# Trypsin surface shaving time course of live and paraformaldehyde-fixed Helicobacter pylori J99 (1 to 217 of 652)

Helicobacter pylori strain J99 was grown on agar, scraped off, and split into unfixed and paraformaldehyde-fixed portions. Each portion was incubated in a sucrose buffer for 10, 20 or 30 minutes, with or without trypsin added to the outside of the cells. The supernatant was then collected and analysed. Trypsin cannot enter intact bacteria, so it should mainly release fragments of proteins exposed on the outer surface, while the no-trypsin controls capture proteins that are shed or released by lysis.

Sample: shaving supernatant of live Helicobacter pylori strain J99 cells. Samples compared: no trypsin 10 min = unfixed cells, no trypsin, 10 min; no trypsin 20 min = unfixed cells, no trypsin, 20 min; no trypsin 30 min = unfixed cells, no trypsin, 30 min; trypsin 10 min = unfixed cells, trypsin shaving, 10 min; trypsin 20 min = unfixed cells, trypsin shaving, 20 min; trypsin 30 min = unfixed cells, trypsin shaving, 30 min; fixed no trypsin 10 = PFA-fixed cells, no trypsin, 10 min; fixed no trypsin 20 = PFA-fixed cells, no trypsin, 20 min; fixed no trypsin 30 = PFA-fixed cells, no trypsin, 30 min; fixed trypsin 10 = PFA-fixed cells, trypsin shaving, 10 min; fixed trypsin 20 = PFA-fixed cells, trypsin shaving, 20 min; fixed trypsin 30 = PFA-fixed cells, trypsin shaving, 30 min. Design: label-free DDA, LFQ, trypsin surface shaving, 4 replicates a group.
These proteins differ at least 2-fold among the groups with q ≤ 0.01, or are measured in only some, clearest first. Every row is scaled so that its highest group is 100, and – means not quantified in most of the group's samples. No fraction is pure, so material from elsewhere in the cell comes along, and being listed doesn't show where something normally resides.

Gene	Protein id	Description	no trypsin 10 min	no trypsin 20 min	no trypsin 30 min	trypsin 10 min	trypsin 20 min	trypsin 30 min	fixed no trypsin 10	fixed no trypsin 20	fixed no trypsin 30	fixed trypsin 10	fixed trypsin 20	fixed trypsin 30
tonB	Q9ZJP4	Protein TonB	<1	<1	<1	100	88	34	<1	<1	<1	17	15	8
jhp_0173	Q9ZMP5	Putative	<1	<1	<1	88	93	100	<1	<1	<1	20	23	21
jhp_1356	Q9ZJF6	Putative	3	4	7	44	70	100	<1	<1	<1	10	18	17
jhp_1103	Q9ZK39	Outer membrane function	2	2	1	41	81	100	<1	<1	<1	4	8	9
hopA	Q9ZMK5	Outer membrane protein/porin	6	6	6	64	100	94	<1	<1	<1	4	7	8
deaD	Q9ZMI8	DEAD-box ATP-dependent RNA helicase RhpA	5	3	1	85	94	100	<1	3	5	17	29	27
babB	Q9ZJY3	Outer membrane protein-adhesin	2	1	<1	79	100	91	<1	<1	<1	6	6	7
jhp_1350	Q9ZJG2	Penicillin-binding protein activator LpoB	2	3	4	60	85	100	<1	–	–	6	9	17
jhp_1346	Q9ZJG5	Outer membrane protein	4	2	3	58	87	100	<1	–	<1	2	3	4
jhp_0543	Q9ZLN5	Putative	3	4	4	69	90	100	<1	<1	<1	11	14	19
jhp_0552	Q9ZLM7	Putative	<1	<1	<1	100	77	90	<1	1	2	19	19	20
jhp_0212	Q9Z390	Outer membrane protein	7	8	7	31	88	100	<1	<1	<1	2	4	7
jhp_0444	Q9ZLY2	Neuraminyllactose-binding hemagglutinin	<1	<1	<1	71	100	87	<1	<1	<1	10	17	17
jhp_0320	Q9ZMA2	Putative	2	2	2	100	84	85	–	<1	–	27	26	29
jhp_1381	Q9ZJD1	36 kDa antigen	–	–	–	49	77	100	<1	–	–	17	14	17
pgbA	Q9ZLW8	Plasminogen-binding protein PgbA	10	12	13	97	100	92	1	2	<1	30	24	22
jhp_0718	Q9ZL62	Putative	2	2	2	79	100	91	1	2	<1	14	14	19
jhp_1413	Q9ZJA0	Putative	9	8	14	79	79	100	<1	1	<1	13	17	11
jhp_0776	Q9ZL06	Putative	1	<1	2	100	76	63	–	–	–	8	7	10
jhp_1355	Q9ZJF7	Motility protein	2	4	3	29	52	100	<1	<1	<1	2	8	12
jhp_0649	Q9ZLD1	Outer membrane protein	15	18	16	32	57	100	<1	4	<1	2	3	5
rlpA	Q9ZJ38	Endolytic peptidoglycan transglycosylase RlpA	1	2	2	100	86	63	<1	1	–	11	11	12
jhp_0775	Q9ZL07	Putative	6	5	8	79	82	100	<1	–	<1	16	19	15
jhp_0418	Q9ZM06	Putative	<1	2	2	62	85	100	5	4	4	54	71	87
jhp_0975	Q9ZKG1	Putative	6	6	6	100	99	97	1	1	<1	49	39	32
jhp_0237	Q9ZMI3	Outer membrane protein	6	3	4	66	100	88	<1	–	<1	5	5	7
cagE	Q9ZLT4	Type IV secretion system protein CagE	2	3	1	56	78	100	3	4	2	13	21	26
jhp_0870	Q9ZKR5	Outer membrane protein	36	40	35	36	74	100	1	1	1	3	6	11
lpp20	P0A0V1	LPP20 lipoprotein	10	13	18	62	100	100	1	<1	1	15	21	27
jhp_0119	Q9ZMU8	Putative	29	15	12	80	82	100	3	2	3	30	27	30
prc	Q9ZJN6	CARBOXYL-TERMINAL PROTEASE	23	36	45	46	75	100	10	5	5	11	20	30
uvrA	Q9ZLD6	UvrABC system protein A	13	11	4	83	96	100	28	35	30	53	65	66
jhp_1008	Q9ZKD1	Outer membrane protein	5	7	3	100	94	75	–	–	–	2	2	<1
ftsA	Q9ZKM3	Cell division protein FtsA	4	2	3	100	99	91	2	<1	1	33	35	29
babA	Q9ZKV2	Outer membrane protein-adhesin	3	4	4	72	90	100	<1	<1	<1	11	11	12
rpsC	Q9ZJR9	Small ribosomal subunit protein uS3	5	3	3	73	95	100	25	27	28	40	61	52
ffh	Q9ZK62	Signal recognition particle protein	3	3	3	100	93	95	10	11	10	56	59	48
hom	Q9ZL20	Homoserine dehydrogenase	6	8	4	97	83	100	10	6	7	40	31	46
jhp_0075	Q9ZMY7	Methyl-accepting chemotaxis protein (MCP)	1	<1	–	100	81	94	1	5	1	9	10	8
rpsQ	P66450	Small ribosomal subunit protein uS17	9	4	2	82	100	84	16	18	17	39	51	39
atpC	Q9ZK82	ATP synthase epsilon chain	5	3	3	75	100	97	3	3	2	25	40	22
orf8	Q9ZLV5	Cag island protein	6	5	6	93	100	88	4	2	2	24	17	17
secA	Q9ZL57	Protein translocase subunit SecA	3	3	2	74	92	100	7	7	5	28	36	44
secD	Q9ZJ66	Protein translocase subunit SecD	–	–	–	77	99	100	–	1	–	6	8	14
fucU	Q9ZKD7	Alpha-(1,3)-fucosyltransferase	12	9	5	75	100	94	8	9	8	39	59	71
jhp_0969	Q9ZKG7	Uncharacterized MscS family protein jhp_0969	–	–	–	27	60	100	5	2	–	2	6	9
jhp_1207	Q9ZJU1	TRANSCRIPTIONAL REGULATOR	7	17	39	3	6	7	57	65	100	61	56	84
rplV	Q9ZJR8	Large ribosomal subunit protein uL22	10	6	6	99	100	64	24	26	19	52	65	50
jhp_0662	Q9ZLB8	Outer membrane protein	43	34	52	30	62	100	5	2	<1	8	7	10
jhp_0501	Q9ZLS6	Putative	–	1	–	100	93	98	2	–	1	20	23	27
jhp_0534	Q9ZLP4	Putative	2	4	1	48	64	100	8	6	7	8	8	13
jhp_1053	Q9ZK88	Putative	31	43	59	78	100	86	5	9	8	20	33	34
accD	Q9ZKQ1	Acetyl-coenzyme A carboxylase carboxyl transferase subunit beta	3	4	5	100	90	72	2	4	4	21	21	22
trpS	Q9ZJX4	Tryptophan--tRNA ligase	13	10	6	68	100	98	19	15	12	37	32	48
rpsB	Q9ZJ70	Small ribosomal subunit protein uS2	10	9	9	91	100	88	19	23	22	43	55	52
deoD	Q9ZK38	Purine nucleoside phosphorylase DeoD-type	3	58	63	1	7	22	90	86	100	72	66	76
rplS	Q9ZK67	Large ribosomal subunit protein bL19	3	2	4	99	100	58	13	20	19	32	26	32
infB	Q9ZM46	Translation initiation factor IF-2	7	9	8	100	90	91	13	14	12	47	42	42
hcpD	Q9ZMS0	Putative beta-lactamase HcpD	52	66	100	69	83	97	7	8	8	12	18	17
jhp_0126	Q9ZMU2	Putative	5	4	2	84	96	100	8	7	5	24	33	36
cheA	Q9ZKE9	histidine kinase	46	50	47	90	100	90	5	8	7	21	24	30
rpsK	Q9ZJT3	Small ribosomal subunit protein uS11	7	5	5	100	87	92	13	16	19	51	42	50
orf13/14	Q9ZLV0	Cag island protein	2	2	8	100	87	88	3	–	–	14	15	17
fabZ	Q9ZJL6	3-hydroxyacyl-[acyl-carrier-protein] dehydratase FabZ	3	76	100	<1	4	22	18	34	52	28	44	54
jhp_0169	Q9ZMP9	Putative	–	–	–	100	55	79	<1	–	–	22	35	18
gyrB	Q9ZLX3	DNA gyrase subunit B	16	20	20	90	97	100	18	20	23	49	55	63
jhp_0604	Q9ZLH5	Putative	45	64	47	88	99	100	5	7	6	28	23	29
rnj	Q9ZJI6	Ribonuclease J	15	8	8	99	93	69	37	55	46	74	95	100
parB	Q9ZK75	Probable chromosome-partitioning protein ParB	30	30	28	93	100	97	6	9	9	30	34	34
jhp_0011	Q9ZN48	Putative	11	4	5	58	100	89	6	6	6	18	36	29
pepA	Q9ZLR1	Cytosol aminopeptidase	19	35	50	10	13	17	39	65	100	47	90	100
jhp_0438	Q9ZLY7	Outer membrane protein	20	6	4	28	71	100	<1	2	2	3	14	25
lpxD	Q9ZMN6	UDP-3-O-acylglucosamine N-acyltransferase	11	11	10	70	72	100	27	24	17	66	69	77
jhp_0609	P64664	UPF0763 protein jhp_0609	15	13	10	85	90	100	24	27	29	50	58	73
jhp_0772	Q9ZL10	Putative	–	–	5	85	100	77	–	–	–	4	4	5
jhp_0843	Q9ZKU2	Basal-body rod modification protein FlgD	96	100	88	48	37	37	18	17	15	15	16	12
pflA	Q9ZJV3	FLAGELLAR FUNCTIONAL PROTEIN	4	3	–	84	100	93	–	–	–	13	16	15
jhp_0021	Q9ZN38	Outer membrane protein	–	–	–	5	39	100	–	–	–	–	–	1
rplP	Q9ZJS0	Large ribosomal subunit protein uL16	7	4	3	97	100	61	19	26	24	43	44	49
rplM	Q9ZMY6	Large ribosomal subunit protein uL13	13	10	8	94	100	76	50	75	74	59	80	89
rplW	P66120	Large ribosomal subunit protein uL23	9	11	11	100	85	72	25	29	37	66	71	53
tolB	Q9ZK86	Tol-Pal system protein TolB	32	39	32	100	94	91	6	6	5	27	24	31
minD	Q9ZMA8	Septum site-determining protein MinD	11	12	5	100	94	94	11	11	12	20	29	38
miaB	Q9ZMG6	tRNA-2-methylthio-N(6)-dimethylallyladenosine synthase	15	15	11	67	100	84	20	18	16	43	43	44
accA	Q9ZLS3	Acetyl-coenzyme A carboxylase carboxyl transferase subunit alpha	12	14	9	91	100	85	13	12	14	29	36	35
feoB	Q9ZLF3	Fe(2+) transporter FeoB	–	–	15	100	92	71	–	4	–	37	35	28
mreB	Q9ZJL9	Cell shape-determining protein MreB	11	10	8	90	100	90	16	17	24	48	57	54
jhp_0290	Q9ZMD1	Putative	81	78	100	40	48	55	14	14	13	12	14	19
der	Q9ZL09	GTPase Der	22	29	20	88	100	93	7	8	12	36	41	25
jhp_1339	P64102	Putative biopolymer transport protein ExbD-like 2	–	–	–	43	74	100	–	–	–	6	10	13
rpmA	Q9ZMD8	Large ribosomal subunit protein bL27	14	14	12	100	81	55	27	30	25	54	55	53
cagT	Q9ZLU5	CAG pathogenicity island protein 12	5	4	3	71	100	81	11	–	–	11	10	15
fliL	Q9ZL35	Flagellar protein FliL	–	–	–	53	100	89	–	–	–	8	7	9
jhp_1472	Q9ZJ45	Lipoprotein	3	28	100	7	9	8	54	77	59	58	62	78
folB	Q9ZJB0	DIHYDRONEOPTERIN ALDOLASE	14	29	62	5	8	11	51	75	100	57	65	78
nuoC	Q9ZJW5	NADH-quinone oxidoreductase	28	28	18	93	100	74	57	60	57	93	81	95
rpsH	P66622	Small ribosomal subunit protein uS8	21	9	9	92	100	94	27	31	26	64	59	55
rny	Q9ZL83	Ribonuclease Y	–	–	–	60	86	100	–	–	–	10	16	19
cagM	Q9ZLU1	Cag island protein	28	37	32	62	100	100	5	10	4	8	12	7
mqo	Q9ZMY5	Malate:quinone oxidoreductase	14	16	12	69	85	100	20	17	18	34	38	43
jhp_0467	Q9ZLV9	Putative	100	92	89	55	57	49	20	18	22	18	19	18
orf18	Q9ZLU6	Cag island protein	–	–	–	100	90	59	–	–	–	6	9	6
spoT	Q9ZL68	GUANOSINE-3',5'-BIS(DIPHOSPHATE) 3'-PYROPHOSPHOHYDROLASE	–	–	–	95	90	90	–	100	72	17	28	27
jhp_0648	Q9ZLD2	Putative	90	93	100	27	30	32	9	17	22	9	15	16
ftsY	Q9ZL80	Signal recognition particle receptor FtsY	15	18	8	100	77	88	20	17	13	49	60	53
orf15	Q9ZLU9	Cag island protein	–	11	–	79	80	100	–	6	5	11	16	15
fixP	Q9ZMT3	Cytochrome c oxidase subunit III	–	–	5	61	100	61	–	–	–	36	28	35
metK	Q9ZMN5	S-adenosylmethionine synthase	14	14	12	57	70	100	26	21	20	39	40	44
prs	Q9ZLA1	Ribose-phosphate pyrophosphokinase	23	11	9	100	83	95	34	46	51	55	86	88
ftsH_1	Q9ZME9	ATP-DEPENDENT ZINC METALLOPEPTIDASE	–	–	–	26	100	73	–	–	–	3	4	10
rplD	Q9ZJR5	Large ribosomal subunit protein uL4	12	15	12	89	100	78	34	37	43	57	57	46
lon	Q9ZJL3	Lon protease	17	17	17	81	94	100	9	11	11	36	43	42
ftsK	Q9ZM87	DNA translocase FtsK	–	–	–	100	74	69	4	7	2	24	21	22
jhp_1354	Q9ZJF8	CYTOCHROME C PEROXIDASE	90	100	99	56	69	75	15	16	13	20	17	13
nuoB	Q9ZJW6	NADH-quinone oxidoreductase subunit B	11	12	–	89	100	71	49	26	31	77	76	89
dnaB	Q9ZJM5	Replicative DNA helicase DnaB	40	38	44	77	94	100	18	17	21	22	28	27
jhp_1344	Q9ZJG7	Putative	18	28	32	87	100	88	61	69	55	76	69	72
sodB	Q9ZKE6	Superoxide dismutase [Fe]	11	95	99	5	24	46	89	82	100	66	65	76
rpoBC	Q9ZK23	Bifunctional DNA-directed RNA polymerase subunit beta-beta'	27	25	25	100	97	93	26	29	33	43	44	49
jhp_0879	Q9ZKQ6	RutC family protein jhp_0879	11	14	12	24	5	5	79	100	86	77	87	70
nusG	Q9ZK20	Transcription termination/antitermination protein NusG	23	22	19	66	71	100	25	20	22	43	42	48
mutS2	Q9ZLL4	Endonuclease MutS2	–	–	–	100	96	84	34	–	9	45	51	49
jhp_0502	Q9ZLS5	Putative	4	8	6	100	91	88	–	–	4	15	15	14
rpoD	Q9ZMY3	RNA polymerase sigma factor RpoD	25	23	21	93	100	88	46	47	52	58	71	69
jhp_0262	Q9ZMF8	Ferredoxin	81	82	100	47	53	46	27	18	18	15	13	20
jhp_0971	Q9ZKG5	Neuraminyllactose-binding hemagglutinin	54	100	83	32	45	51	19	23	27	16	21	21
motB	Q9ZL29	Motility protein B	–	–	–	100	98	77	–	–	–	13	15	11
jhp_0600	Q9ZLH9	Outer membrane protein assembly factor BamA	7	9	7	37	66	100	–	11	9	7	11	14
jhp_0756	Q9ZL25	Methyltransferase	21	24	–	88	100	57	7	6	7	13	13	15
dnaX	Q9ZLC5	DNA polymerase III subunit gamma/tau	5	13	4	64	89	100	–	–	6	18	19	27
jhp_0789	Q9ZKZ3	Probable ATP-binding protein YbiT	18	14	15	64	77	100	32	36	27	38	39	45
hsdM_3	Q9ZJ91	site-specific DNA-methyltransferase (adenine-specific)	19	24	22	55	78	100	17	19	20	36	45	43
pyrC	Q9ZLQ0	Dihydroorotase	33	68	100	12	16	25	86	79	78	61	57	47
clpA	Q9ZN31	Chaperone protein ClpB	31	41	45	89	100	84	16	15	12	17	20	16
fliG	Q9ZM96	Flagellar motor switch protein FliG	10	7	6	100	90	75	6	14	7	11	11	12
hsdM_2	Q9ZKZ6	site-specific DNA-methyltransferase (adenine-specific)	22	22	22	57	79	100	27	28	27	40	50	44
rpsM	Q9ZJT2	Small ribosomal subunit protein uS13	36	25	19	100	86	82	27	40	49	54	77	72
jhp_0399	Q9ZM24	TRANSCRIPTIONAL REGULATOR	18	15	17	100	91	61	14	11	9	29	40	35
rpmB	P66143	Large ribosomal subunit protein bL28	64	100	98	45	88	82	6	22	19	19	26	50
dps	Q9ZMJ1	DNA protection during starvation protein	24	84	100	9	32	43	43	57	67	45	50	56
rpsI	P66638	Small ribosomal subunit protein uS9	37	18	13	93	74	52	61	86	97	80	100	72
jhp_0420	Q9ZM05	Putative	90	77	63	29	30	26	100	85	90	71	64	60
rpsL	P0A0X5	Small ribosomal subunit protein uS12	17	16	11	100	82	84	52	54	54	62	61	57
jhp_1457	Q9ZJ58	Putative	99	96	94	64	87	100	11	23	23	31	28	31
jhp_0573	Q9ZLK6	Putative	33	27	22	20	17	21	74	87	100	65	70	90
hyaB	Q9ZLK4	Hydrogenase, large subunit	25	26	21	71	85	100	32	32	28	48	59	59
jhp_0590	Q9ZLI9	LYTIC MUREIN TRANSGLYCOSYLASE	100	70	63	20	23	20	22	16	15	12	13	12
rplB	Q9ZJR6	Large ribosomal subunit protein uL2	47	40	39	100	93	89	21	31	36	43	44	44
carA	Q9ZJY9	Carbamoyl phosphate synthase small chain	21	20	19	83	100	96	17	17	24	46	49	49
rplA	Q9ZK21	Large ribosomal subunit protein uL1	43	23	20	100	98	94	28	43	38	58	50	47
cheW	Q9ZKE8	Histidine kinase-MCP coupling protein	82	66	31	91	100	73	14	21	16	10	12	21
jhp_0189	Q9ZMM9	Putative	17	73	100	12	12	10	5	8	10	3	–	–
jhp_0204	Q9ZML4	Putative	15	21	32	15	13	17	51	89	100	43	54	80
jhp_0306	Q9ZMB5	phospholipase D	4	22	100	–	–	6	4	3	5	–	4	6
dnaJ	Q9ZJQ2	Chaperone protein DnaJ	12	11	10	93	100	83	–	–	–	16	28	39
pyrD	Q9ZM11	Dihydroorotate dehydrogenase (quinone)	24	4	14	70	100	47	45	44	31	65	69	82
flaB	Q9ZMV8	Flagellin B	100	71	56	36	57	40	15	8	11	15	11	9
jhp_1022	Q9ZKB7	Outer membrane protein	–	–	–	24	68	100	–	–	–	7	13	11
jhp_1045	Q9ZK96	beta-lactamase	70	65	87	73	100	76	20	13	7	17	14	18
jhp_0260	Q9ZMG0	Putative	100	80	76	66	78	71	30	28	24	27	32	33
jhp_0091	Q9ZMX4	Methyl-accepting chemotaxis protein (MCP)	–	–	–	81	100	55	8	–	–	20	17	25
nuoF	Q9ZJW2	NADH oxidoreductase I	19	27	23	21	22	21	100	80	74	66	62	60
jhp_0125	Q9ZMU3	Putative	14	13	13	79	77	100	20	18	18	46	47	52
queF	Q9ZJJ9	NADPH-dependent 7-cyano-7-deazaguanine reductase	56	42	52	29	22	23	100	96	83	76	61	57
jhp_0657	Q9ZLC3	Putative	74	77	100	31	30	35	22	21	18	17	22	15
tpiA	Q9ZMN8	Triosephosphate isomerase	6	37	100	4	5	9	20	12	18	13	9	16
rplE	Q9ZJS4	Large ribosomal subunit protein uL5	18	21	16	100	73	43	63	64	49	97	66	47
ggt	Q9ZK95	Glutathione hydrolase proenzyme	19	69	100	11	24	35	45	45	63	37	47	48
jhp_0350	Q9ZM72	Putative	100	85	69	24	17	17	34	46	44	27	28	16
hcpE	Q9ZMJ9	Putative beta-lactamase HcpE	100	84	68	40	32	37	40	28	22	38	34	17
mrp	Q9ZMM5	Iron-sulfur cluster carrier protein	20	21	24	91	98	100	37	33	35	57	67	67
map	Q9ZJT0	Methionine aminopeptidase	17	46	86	23	32	54	100	83	75	74	76	57
jhp_0269	Q9ZMF1	Putative	–	–	–	18	67	100	–	–	–	5	5	7
rpsD	Q9ZJT4	Small ribosomal subunit protein uS4	16	18	20	100	85	69	25	35	38	50	64	55
jhp_0229	Q9ZMJ0	histidine kinase	17	15	–	97	100	81	–	16	18	44	29	29
hpaA	Q9ZL47	Neuraminyllactose-binding hemagglutinin	28	29	33	39	80	100	9	8	7	20	22	31
jhp_0369	Q9ZM54	Putative	–	–	–	53	72	100	–	–	–	6	6	8
jhp_1084	Q9ZK57	Outer membrane protein	5	9	–	42	57	100	16	9	6	7	18	8
rpsE	P66573	Small ribosomal subunit protein uS5	24	25	18	84	93	100	12	21	20	37	47	34
jhp_1112	Q9ZK30	carbonic anhydrase	80	92	100	34	32	34	25	29	30	22	25	22
jhp_0687	Q9ZL93	Putative	–	–	–	100	52	58	–	–	–	4	4	5
jhp_0136	Q9ZMT2	Putative	–	–	–	56	77	100	–	–	–	13	12	12
ybgC	Q9ZLX8	Acyl-CoA thioesterase YbgC	100	72	59	12	–	–	57	72	54	43	37	25
jhp_0530	Q9ZLP8	Putative	–	–	–	100	92	82	–	–	–	20	19	19
rpsR	P66460	Small ribosomal subunit protein bS18	27	16	17	100	81	60	29	47	63	59	59	60
cagA	Q9ZLT1	Cytotoxicity-associated immunodominant antigen	36	42	38	99	100	97	32	36	35	55	56	52
jhp_0766	Q9ZL16	Putative	88	81	100	35	35	34	22	37	49	22	35	37
ftnA	Q9ZLI1	Bacterial non-heme ferritin	51	35	44	28	26	24	58	75	96	55	82	100
argS	Q9ZMB9	Arginine--tRNA ligase	100	97	96	32	32	30	84	88	90	60	59	58
fur	Q9ZM26	Ferric uptake regulation protein	46	46	44	67	84	100	24	23	19	53	59	54
cagN	Q9ZLU0	Cag island protein	–	–	–	92	100	88	–	–	–	28	18	22
jhp_0294	Q9ZMC7	Putative	100	98	83	60	54	55	19	27	24	22	23	25
hsdR_2	Q9ZKZ8	Type I restriction enzyme endonuclease subunit	22	23	17	68	91	100	56	34	31	50	42	51
pgk	Q9ZJP1	Phosphoglycerate kinase	31	34	38	78	96	100	55	53	50	67	69	61
mfd	Q9ZJ57	Transcription-repair-coupling factor	100	–	31	7	–	–	5	–	–	8	14	8
rpsP	Q9ZK63	Small ribosomal subunit protein bS16	21	17	14	100	26	34	31	33	28	68	71	75
jhp_1056	Q9ZK85	Putative	–	–	–	100	87	68	–	–	–	17	17	17
mnmE	Q9ZJG6	tRNA modification GTPase MnmE	23	24	21	66	100	95	66	56	54	61	53	41
ppiA	Q9ZJH5	Peptidyl-prolyl cis-trans isomerase	100	84	98	39	36	34	68	56	56	45	32	31
jhp_0253	Q9ZMG7	Putative	85	97	100	64	51	43	34	28	31	36	29	29
cheV_3	Q9ZKF0	Chemotaxis protein	100	83	55	57	72	59	25	19	16	23	25	29
jhp_0556	Q9ZLM3	Vacuolating cytotoxin (VacA) paralog	10	9	–	100	64	33	14	–	54	–	9	7
gyrA	Q9ZLD9	DNA gyrase subunit A	42	46	37	100	100	93	25	34	28	56	65	54
jhp_1276	Q9ZJM9	Putative	–	–	–	93	100	93	–	–	–	20	24	24
rplR	Q9ZJS7	Large ribosomal subunit protein uL18	46	70	55	99	88	100	29	32	19	75	61	71
dppA	Q9ZMD7	PERIPLASMIC DIPEPTIDE TRANSPORT SUBSTRATE-BINDING PROTEIN	15	55	90	19	41	35	73	86	100	58	63	78
nusA	Q9ZJA6	Transcription termination/antitermination protein NusA	47	59	46	76	77	100	26	35	29	36	48	58
cheV_1	Q9ZN42	Chemotaxis protein	97	100	82	93	91	83	28	30	37	27	31	34
alr	Q9ZKQ9	Alanine racemase	63	75	100	35	22	29	78	55	52	48	43	36
ubiX	Q9ZJE3	Flavin prenyltransferase UbiX	25	52	57	22	27	28	100	95	95	78	76	73
rplC	Q9ZJR4	Large ribosomal subunit protein uL3	26	22	17	100	64	54	25	31	39	45	44	43
rpmG	P66218	Large ribosomal subunit protein bL33	100	66	8	3	7	–	14	16	7	6	5	–
comB1	Q9ZN26	DNA transformation competancy	–	–	–	58	100	68	–	–	–	–	–	8
flhF	Q9ZM34	Flagellar biosynthesis protein FlhF	34	19	16	100	81	81	5	5	–	25	15	16
fliI	Q9ZJJ3	Flagellum-specific ATP synthase	18	21	24	56	91	100	33	24	28	44	49	60
jhp_0089	Q9ZMX6	Putative	11	19	27	100	62	84	4	12	2	22	14	39
nuoD	Q9ZJW4	NADH-quinone oxidoreductase subunit D	19	18	14	50	54	53	70	73	77	77	73	100

Outer membrane proteins and adhesins such as HopA and BabB, along with TonB, the LPP20 lipoprotein and the plasminogen-binding protein PgbA, are low without trypsin and rise sharply once unfixed cells are shaved. After fixation these proteins are released far less, which fits cross-linking limiting access for trypsin. Ribosomal proteins such as uS8 and uS10 also rise with trypsin, in fixed cells as well, so part of the trypsin-released material reflects lysed cells rather than surface exposure alone.